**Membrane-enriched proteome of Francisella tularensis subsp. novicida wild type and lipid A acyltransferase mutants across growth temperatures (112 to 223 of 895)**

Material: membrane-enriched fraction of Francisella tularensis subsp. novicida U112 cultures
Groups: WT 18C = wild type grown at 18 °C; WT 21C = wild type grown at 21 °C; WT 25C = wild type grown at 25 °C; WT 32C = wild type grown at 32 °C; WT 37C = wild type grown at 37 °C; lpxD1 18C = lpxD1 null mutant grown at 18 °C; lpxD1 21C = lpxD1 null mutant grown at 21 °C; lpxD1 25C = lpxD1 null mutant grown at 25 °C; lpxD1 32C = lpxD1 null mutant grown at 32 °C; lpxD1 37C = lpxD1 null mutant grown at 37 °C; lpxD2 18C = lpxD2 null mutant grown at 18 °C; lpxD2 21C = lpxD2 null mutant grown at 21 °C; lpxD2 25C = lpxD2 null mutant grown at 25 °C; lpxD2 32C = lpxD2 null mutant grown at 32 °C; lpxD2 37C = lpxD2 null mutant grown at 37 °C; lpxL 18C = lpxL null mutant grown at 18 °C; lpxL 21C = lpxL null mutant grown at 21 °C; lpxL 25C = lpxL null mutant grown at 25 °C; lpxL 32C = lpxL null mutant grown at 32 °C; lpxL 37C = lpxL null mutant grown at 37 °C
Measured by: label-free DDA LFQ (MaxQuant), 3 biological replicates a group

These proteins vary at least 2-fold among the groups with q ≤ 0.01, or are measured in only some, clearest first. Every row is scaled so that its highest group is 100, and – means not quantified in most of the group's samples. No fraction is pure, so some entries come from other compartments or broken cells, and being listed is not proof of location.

gene,accession,protein,WT 18C,WT 21C,WT 25C,WT 32C,WT 37C,lpxD1 18C,lpxD1 21C,lpxD1 25C,lpxD1 32C,lpxD1 37C,lpxD2 18C,lpxD2 21C,lpxD2 25C,lpxD2 32C,lpxD2 37C,lpxL 18C,lpxL 21C,lpxL 25C,lpxL 32C,lpxL 37C
FTN_1334,A0Q7J4,Large ribosomal RNA subunit accumulation protein YceD,13,15,21,73,89,20,20,15,18,100,20,19,20,32,75,20,21,16,20,82
lpcC,A0Q7B9,"Glycosyl transferase, group 1",100,79,50,45,30,58,61,62,53,26,63,73,52,21,22,71,63,54,43,42
FTN_0290,A0Q4N1,Uncharacterized protein,15,19,22,27,39,52,44,69,100,23,13,21,24,41,13,15,17,23,29,34
sufC,A0Q675,"SufS activator complex, sufC subunit",81,42,33,28,33,49,45,16,8,61,64,61,49,53,40,100,46,33,16,65
FTN_1167,A0Q738,Uncharacterized protein,20,21,26,41,17,80,100,51,88,58,29,22,17,28,45,16,23,28,36,25
rplV,A0Q4I8,Large ribosomal subunit protein uL22,26,31,20,2,–,19,12,7,69,–,4,21,48,17,–,22,24,57,100,2
gdhA,A0Q832,Glutamate dehydrogenase,46,43,38,31,24,8,21,31,23,24,40,34,100,95,17,41,42,51,27,26
lysU,A0Q4B3,Lysine--tRNA ligase,47,43,65,95,69,34,26,23,22,28,70,58,54,100,87,57,57,50,57,48
fusA,A0Q4I1,Elongation factor G,45,55,66,44,44,23,26,20,26,32,41,55,76,100,36,45,47,50,71,51
FTN_0833,A0Q656,UPF0145 protein FTN_0833,83,60,46,34,20,83,52,50,35,13,79,64,41,22,9,100,80,68,42,14
rlmL,A0Q621,Ribosomal RNA large subunit methyltransferase K/L,51,37,34,24,22,100,74,55,51,19,49,50,27,22,11,50,47,33,26,17
rpsO,A0Q5I8,Small ribosomal subunit protein uS15,42,74,67,55,39,24,19,24,29,23,44,46,53,61,44,56,85,100,69,36
FTN_0868,A0Q691,Uncharacterized protein,31,34,48,98,97,63,56,100,95,82,38,34,25,38,84,26,21,23,30,42
cyoE,A0Q4E4,Protoheme IX farnesyltransferase,49,79,71,48,58,62,61,94,68,–,12,18,34,100,–,39,44,47,45,36
rpsN,A0Q4J6,Small ribosomal subunit protein uS14,43,60,57,32,36,23,29,24,32,22,37,51,46,70,18,60,70,92,100,30
FTN_0436,A0Q524,Lipolytic enzyme,100,79,49,19,20,44,44,42,56,13,60,63,64,22,15,94,79,62,76,30
FTN_0120,A0Q466,Rhodanese-related sulfurtransferase,100,81,67,47,47,68,49,69,54,18,74,79,57,31,14,82,59,74,72,46
pheS,A0Q6A6,Phenylalanine--tRNA ligase alpha subunit,34,27,31,53,48,30,28,26,16,73,36,26,41,51,60,34,36,39,49,100
lpxE,A0Q504,Lipid A 1-phosphatase,–,19,–,–,–,11,9,–,–,–,15,9,100,–,–,12,11,90,–,–
hflB,A0Q5P5,ATP-dependent zinc metalloprotease FtsH,100,76,61,35,27,44,43,56,45,23,82,77,52,19,16,75,58,65,47,28
secY,A0Q4K3,Protein translocase subunit SecY,34,56,50,36,21,31,21,28,22,13,26,41,60,27,32,38,56,100,50,22
rplO,A0Q4K2,Large ribosomal subunit protein uL15,51,51,60,20,23,29,33,36,63,8,43,54,55,61,18,58,56,78,100,14
iglB,A0Q7I4,Intracellular growth locus protein B,26,24,16,25,26,100,71,41,19,46,37,25,28,35,26,21,17,14,9,25
rplS,A0Q858,Large ribosomal subunit protein bL19,86,88,57,46,52,38,47,37,46,9,74,61,76,77,12,93,67,100,75,58
slt,A0Q577,Soluble lytic murein transglycosylase,38,42,39,42,39,100,86,75,93,31,39,46,39,33,15,34,37,31,36,32
hrpA,A0Q7T5,HrpA-like helicase,31,41,40,38,30,100,67,71,62,16,34,41,32,44,13,35,45,58,61,28
rne,A0Q7B2,Ribonuclease E,75,68,45,37,25,52,44,37,40,33,100,88,43,21,27,82,68,61,53,33
FTN_1252,A0Q7B8,Choloylglycine hydrolase family protein,53,45,27,19,18,100,60,52,40,27,50,73,22,21,32,49,30,33,29,20
yajC,A0Q6W7,Preprotein translocase family protein,100,77,44,35,37,22,41,64,57,31,37,64,38,28,8,76,54,63,49,25
cyoA,A0Q4E0,Ubiquinol oxidase subunit 2,51,62,61,30,80,58,54,19,89,19,9,18,24,13,7,79,100,44,59,48
FTN_1074,A0Q6U6,X-prolyl aminopeptidase 2,39,39,43,35,23,100,64,64,72,22,45,45,52,55,39,36,36,44,53,14
rimM,A0Q860,Ribosome maturation factor RimM,22,29,52,83,80,62,60,84,93,88,37,39,47,79,100,19,24,27,43,100
FTN_0346,A0Q4T7,OmpA family protein,36,28,32,61,62,85,66,77,73,100,37,34,36,44,93,47,39,43,46,63
FTN_1069,A0Q6U1,Uncharacterized protein,28,17,30,59,62,48,60,76,95,100,26,20,24,53,–,24,21,25,28,59
rpsH,A0Q4J7,Small ribosomal subunit protein uS8,57,83,69,49,48,33,39,37,61,23,40,60,68,60,16,67,86,100,86,42
FTN_1684,A0Q8H6,Pyridoxal-dependent decarboxylase,17,13,11,–,–,11,6,10,–,72,31,18,12,29,8,14,15,–,22,100
FTN_1032,A0Q6Q4,"Proton-dependent oligopeptide transporter (POT) family protein, di-or tripeptide:H+ symporter",18,–,65,93,83,34,47,27,100,49,23,17,36,41,55,17,28,47,32,41
prfC,A0Q892,Peptide chain release factor 3,39,66,61,50,35,19,25,27,33,27,36,55,51,54,37,56,77,78,100,43
FTN_1318,A0Q7H9,Uncharacterized protein,–,–,16,–,–,49,53,69,100,78,10,13,18,31,–,–,–,–,–,–
eno,A0Q5J9,Enolase,76,82,36,28,23,71,70,68,85,21,100,91,45,37,16,84,93,65,69,34
coaE,A0Q7Z8,Dephospho-CoA kinase,45,71,72,25,25,15,33,26,21,48,44,64,100,60,30,55,70,67,69,56
clpX,A0Q6S8,ATP-dependent Clp protease ATP-binding subunit ClpX,64,67,38,81,69,54,53,28,11,79,100,72,53,59,78,79,77,76,29,79
FTN_1300,A0Q7G6,"Transcriptional regulator, LysR family",27,18,14,17,14,100,70,57,31,32,29,32,15,–,–,29,28,16,19,18
tktA,A0Q7J3,Transketolase,51,30,39,9,17,23,29,16,25,14,36,29,38,100,33,45,25,17,46,32
ipdC,A0Q462,Indolepyruvate decarboxylase,55,25,26,–,77,75,100,50,42,–,54,33,31,57,–,27,16,19,22,79
FTN_0040,A0Q3Y6,Uncharacterized protein,38,62,64,90,82,26,33,44,42,45,31,45,75,29,95,61,73,100,86,82
wbtQ,A0Q7T3,Aminotransferase,33,14,50,24,29,22,15,27,38,58,21,11,37,100,39,16,12,30,30,51
FTN_1564,A0Q863,Fatty acid desaturase,96,100,66,58,40,45,44,47,30,31,91,91,47,27,47,77,82,59,45,34
FTN_1755,A0Q8P1,Metabolite:H+ symporter (MHS) family protein,–,11,–,–,–,13,10,16,–,–,8,10,100,–,–,–,5,13,–,–
FTN_0864,A0Q687,Uncharacterized protein,22,24,26,29,43,35,81,90,100,27,20,26,40,35,–,–,–,15,12,21
FTN_1442,A0Q7U5,Uncharacterized protein,100,58,45,–,17,21,40,28,6,–,76,78,31,98,–,98,60,34,28,17
rpmA,A0Q5Q3,Large ribosomal subunit protein bL27,41,52,19,28,23,27,10,6,24,–,9,36,30,88,–,55,38,100,58,7
betT,A0Q5Z3,Betaine/carnitine/choline transporter (BCCT) family protein,67,47,39,23,14,72,92,100,79,–,30,33,59,–,–,26,19,20,19,–
fabH,A0Q7J7,3-oxoacyl-[acyl-carrier-protein] synthase 3,84,45,36,17,29,47,40,18,13,17,63,57,67,95,16,100,41,43,39,50
ppx,A0Q7R8,Exopolyphosphatase,21,32,33,100,65,73,58,89,90,50,24,35,25,33,56,19,43,52,49,42
mltA,A0Q7F2,Membrane-bound lytic murein transglycosylase A,24,35,38,74,70,30,55,68,100,90,22,31,47,55,78,31,42,51,80,65
sdaA,A0Q5X6,L-serine dehydratase,36,16,15,9,38,55,51,25,16,100,31,22,27,55,45,23,12,15,14,57
sufB,A0Q674,"SufS activator complex, sufB subunit",74,23,27,12,27,50,50,37,35,55,64,46,43,39,19,64,22,23,28,100
cydD,A0Q5M0,ABC-type transport ATP-binding protein CydD,100,74,44,30,14,58,53,40,44,22,71,75,68,15,–,73,58,56,38,21
FTN_0854,A0Q677,Amidinotransferase,18,14,19,19,40,8,13,11,13,36,20,14,26,100,41,16,11,9,21,71
FTN_0635,A0Q5L3,Serine-type D-Ala-D-Ala carboxypeptidase,29,41,48,95,91,70,68,74,71,67,38,46,47,44,100,30,30,39,31,26
rpsA,A0Q4A4,30S ribosomal protein S1,52,78,86,44,43,37,45,45,53,21,56,69,63,62,33,62,100,85,77,39
rpmB,A0Q4S4,Large ribosomal subunit protein bL28,48,63,65,44,35,38,38,32,30,15,50,56,47,52,21,64,99,69,100,33
prfA,A0Q844,Peptide chain release factor 1,36,74,87,63,59,26,30,34,25,44,41,55,47,59,48,51,100,92,79,52
rplM,A0Q7F4,Large ribosomal subunit protein uL13,63,76,71,41,17,38,37,30,59,16,59,57,64,71,19,75,84,82,100,26
lolD,A0Q583,Lipoprotein-releasing system ATP-binding protein LolD,96,99,44,43,26,63,78,100,64,51,72,77,49,18,31,80,68,59,33,39
FTN_1505,A0Q805,Uncharacterized protein,43,40,37,43,39,100,81,79,57,27,42,40,38,19,37,55,41,40,28,34
cfa,A0Q7V9,"Cyclopropane fatty acid synthase, methyltransferase",54,70,58,61,39,100,69,58,32,41,55,68,47,23,47,38,57,32,22,45
FTN_1061,A0Q6T3,"Acid phosphatase, HAD superfamily protein",42,70,53,69,51,–,20,28,22,–,31,60,62,54,63,58,67,76,100,41
FTN_0898,A0Q6C1,Amino acid permease,33,44,35,–,–,36,45,60,100,–,26,39,22,10,–,24,23,22,25,–
rplU,A0Q5Q2,Large ribosomal subunit protein bL21,45,73,84,47,17,20,18,18,71,34,35,50,61,68,24,56,68,100,70,22
metG,A0Q556,Methionine--tRNA ligase,37,19,30,52,85,21,24,18,26,100,24,28,33,84,83,34,24,22,26,94
pilM,A0Q712,"Type IV pili, pilus assembly protein",93,100,59,40,25,57,39,45,62,39,61,75,57,26,20,85,94,73,74,44
lysP,A0Q4N7,Lysine:H+ symporter,77,100,56,69,73,31,30,14,–,23,45,77,44,43,44,68,96,38,72,65
nuoH,A0Q8G5,NADH-quinone oxidoreductase subunit H,49,90,98,29,23,83,43,79,85,–,35,65,86,63,15,48,84,100,98,20
FTN_1507,A0Q807,Pilus assembly protein,46,40,31,50,28,100,82,75,47,23,50,46,30,19,35,51,35,29,24,25
htpG,A0Q4L0,Chaperone protein HtpG,36,39,31,37,71,37,35,24,16,100,62,43,42,71,98,34,35,30,28,100
FTN_1183,A0Q754,Uncharacterized protein,30,46,50,50,34,13,43,56,100,–,11,48,61,26,–,48,68,73,87,49
FTN_1277,A0Q7E3,Outer membrane efflux protein,30,41,51,42,45,22,25,35,42,26,59,46,55,52,26,64,58,100,85,50
FTN_0077,A0Q423,Uncharacterized protein,12,13,–,–,–,9,13,5,10,13,9,8,9,100,27,12,6,–,8,24
FTN_0855,A0Q678,Uncharacterized protein,34,21,20,36,38,90,89,100,46,22,42,30,20,40,40,33,25,24,33,30
glpQ,A0Q6Y5,Glycerophosphoryl diester phosphodiesterase,20,23,60,36,36,8,16,33,67,35,14,15,48,28,37,18,15,59,100,40
FTN_0604,A0Q5I4,AMP-binding protein,24,36,36,100,89,36,36,47,61,73,29,38,29,30,77,26,44,44,58,76
hemL,A0Q628,"Glutamate-1-semialdehyde 2,1-aminomutase",83,44,46,81,39,21,63,33,19,48,100,42,43,72,50,77,97,24,27,47
FTN_1276,A0Q7E2,Membrane fusion protein,27,39,52,26,17,35,38,35,53,11,61,49,54,31,14,63,58,100,84,20
ispG,A0Q6U8,4-hydroxy-3-methylbut-2-en-1-yl diphosphate synthase (flavodoxin),24,14,28,19,57,24,41,18,17,100,38,19,25,78,86,29,17,17,20,73
FTN_0429,A0Q517,Uncharacterized protein,28,29,36,91,84,40,44,59,56,100,31,33,34,68,100,47,39,43,58,67
lpxB,A0Q7X9,Lipid-A-disaccharide synthase,78,84,68,80,71,65,52,52,35,19,82,84,69,44,29,81,100,80,80,68
groES,A0Q839,Co-chaperonin GroES,25,19,25,13,52,9,18,17,18,94,21,25,21,100,66,19,12,11,21,58
FTN_1210,A0Q776,"Ribokinase, pfkB family",80,70,55,58,33,100,80,73,26,29,90,64,43,51,51,70,80,38,24,22
FTN_0791,A0Q616,Uncharacterized protein,46,20,21,19,29,100,77,39,16,50,48,44,19,50,32,37,16,18,12,21
FTN_1526,A0Q826,Dihydrolipoamide dehydrogenase,17,25,38,31,–,53,77,100,94,–,22,25,34,22,–,16,27,28,20,–
FTN_1272,A0Q7D8,"Proton-dependent oligopeptide transporter (POT) family protein, di-or tripeptide:H+ symporter",46,42,42,67,46,100,73,84,53,26,50,51,28,20,29,32,28,29,26,41
FTN_0391,A0Q4X9,LemA-like protein,42,26,16,72,61,100,30,57,76,64,41,20,21,29,62,23,18,21,28,29
rplK,A0Q871,Large ribosomal subunit protein uL11,70,67,63,68,55,42,31,36,36,20,54,60,62,71,22,72,81,100,100,46
feoB,A0Q412,Ferrous iron transport protein B,100,78,77,56,48,27,33,42,66,59,50,90,70,26,31,99,90,91,87,82
FTN_0269,A0Q4L2,C4-dicarboxylate anaerobic carrier,22,35,29,–,–,43,38,34,–,–,17,31,100,19,–,21,24,88,17,–
pcm,A0Q8J6,Protein-L-isoaspartate O-methyltransferase,80,78,64,100,85,88,65,49,17,52,84,77,80,66,60,66,73,67,52,79
FTN_1313,A0Q7H4,Uncharacterized protein,15,22,20,36,24,81,70,82,84,100,35,20,18,20,–,36,23,35,29,21
topA,A0Q520,DNA topoisomerase 1,45,63,87,75,45,33,29,38,41,34,50,52,68,93,71,61,88,100,94,50
trpB,A0Q8M6,Tryptophan synthase beta chain,51,29,35,69,65,100,79,39,15,51,74,62,34,69,41,46,34,20,23,68
sufD,A0Q676,"SufS activator complex, sufD subunit",73,38,41,29,38,55,39,21,16,100,82,51,38,88,–,82,33,29,23,66
recX,A0Q469,Regulatory protein RecX,18,19,24,–,–,100,79,45,83,–,21,20,21,30,–,18,20,20,19,–
tuf,A0Q874,Elongation factor Tu,57,42,46,21,25,31,25,20,20,22,52,34,48,99,38,81,56,68,80,100
wbtP,A0Q7T2,Galactosyl transferase,55,60,80,10,13,30,34,47,100,44,27,52,45,31,–,44,58,57,76,26
FTN_1143,A0Q714,"4Fe-4S ferredoxin, FAD dependent",62,100,81,76,45,78,70,98,74,28,74,91,69,43,51,55,75,63,52,36
FTN_0876,A0Q699,Cardiolipin synthase,26,28,28,–,45,21,24,55,100,89,12,22,40,–,–,18,9,28,36,30
rpsK,A0Q4K6,Small ribosomal subunit protein uS11,49,72,59,61,46,33,29,26,47,30,42,59,56,78,25,60,80,100,90,38
asnB,A0Q6F8,Asparagine synthase,80,100,63,54,42,37,34,39,30,27,65,85,47,27,30,75,88,76,58,44
FTN_0908,A0Q6D1,UPF0250 protein FTN_0908,21,26,30,51,80,53,40,45,49,84,35,31,28,60,100,23,29,27,33,63
hupB,A0Q6S6,DNA-binding protein HU-beta,67,53,29,41,38,84,83,82,100,74,89,49,37,75,17,74,36,48,54,22
FTN_1458,A0Q7W1,DUF3833 domain-containing protein,46,32,26,24,30,100,54,56,27,28,41,27,31,26,–,31,24,23,19,20